Small-molecule profile across five organs of male and female Palaemon serratus prawns

Adult common prawns (Palaemon serratus) caught on the Normandy coast were dissected into gills, hepatopancreas, nervous tissue, muscle and gonads, taken from mature males and from gravid females. Each organ was extracted with methanol–water, and the extracts were analysed by reversed-phase liquid chromatography–mass spectrometry in positive mode. The hepatopancreas is the crustacean digestive gland, combining roles of liver and pancreas. The nervous tissue sampled combines the eyestalk medulla with the supra-oesophageal ganglia.

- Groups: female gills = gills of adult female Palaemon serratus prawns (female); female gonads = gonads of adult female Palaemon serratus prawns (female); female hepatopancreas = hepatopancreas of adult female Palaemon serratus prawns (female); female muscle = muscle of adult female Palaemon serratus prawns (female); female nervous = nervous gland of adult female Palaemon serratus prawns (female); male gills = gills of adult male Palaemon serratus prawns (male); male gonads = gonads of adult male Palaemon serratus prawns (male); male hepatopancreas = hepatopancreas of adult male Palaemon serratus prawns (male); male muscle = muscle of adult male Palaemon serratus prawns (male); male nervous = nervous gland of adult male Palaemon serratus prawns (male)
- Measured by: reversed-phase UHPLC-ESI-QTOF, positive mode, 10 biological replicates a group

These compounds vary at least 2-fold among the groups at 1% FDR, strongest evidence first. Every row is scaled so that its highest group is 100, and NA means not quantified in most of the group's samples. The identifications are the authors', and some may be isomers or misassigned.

metabolite	female gills	female gonads	female hepatopancreas	female muscle	female nervous	male gills	male gonads	male hepatopancreas	male muscle	male nervous
Leucyl-Valine	5	24	58	<1	<1	5	<1	100	<1	<1
Alanyltyrosine	2	100	37	<1	<1	2	1	43	<1	<1
Ile-Leu	4	37	63	<1	<1	4	1	100	<1	2
Leu-Pro-Leu	1	2	80	<1	<1	1	<1	100	<1	<1
Leu-Trp	6	29	88	<1	1	5	<1	100	<1	2
LPC 22:6	12	2	39	<1	1	13	100	59	<1	2
Guanosine	100	19	42	<1	22	94	38	24	<1	29
Riboflavin	8	100	24	2	5	9	2	30	<1	4
Thr-Val-Ile	2	8	74	<1	<1	3	<1	100	<1	<1
LPC 22:5	10	5	38	<1	<1	11	100	47	<1	<1
Glycyl-Phenylalanine	11	48	100	1	2	8	7	88	<1	2
Indole-3-acrylic acid	2	100	10	<1	5	2	4	13	<1	3
LPC 20:5	28	7	69	<1	2	30	100	98	<1	2
Tryptophan	3	100	12	<1	6	2	6	15	<1	4
LPC 16:0	4	2	7	<1	1	4	100	7	<1	2
Phe-Pro	13	3	100	<1	2	12	2	80	1	1
Phe-Trp	4	100	80	2	4	4	5	96	1	6
CAR 12:0	2	6	8	1	10	2	100	3	1	9
Kynurenine	8	96	2	3	89	6	5	1	5	100
CAR 10:0	4	13	12	1	10	2	100	4	1	6
LPC 16:1	19	10	79	2	2	16	100	81	2	2
CAR 16:0	2	21	3	6	16	2	100	2	4	12
CAR 6:0	3	5	19	2	7	2	100	6	3	4
Pantothenic acid	6	100	72	3	13	5	51	70	5	18
LPC 17:0	4	19	22	3	3	4	100	16	4	3
N-Formylhistidine	19	50	8	5	24	18	100	11	7	24
Mannose 1-phosphate	26	7	13	100	19	19	53	8	78	17

Small peptides such as Leu-Val, Ile-Leu and Leu-Pro-Leu are highest in the hepatopancreas of both sexes, as expected for a digestive organ, while short- and medium-chain acylcarnitines and several lysophosphatidylcholines peak in male gonads. Tryptophan, indole-3-acrylic acid and riboflavin are highest in ovaries, consistent with yolk provisioning of the eggs. Kynurenine, a tryptophan metabolite and precursor of ommochrome eye pigments, is high both in ovaries and in the nervous tissue; identifications are annotations from accurate mass and fragmentation only.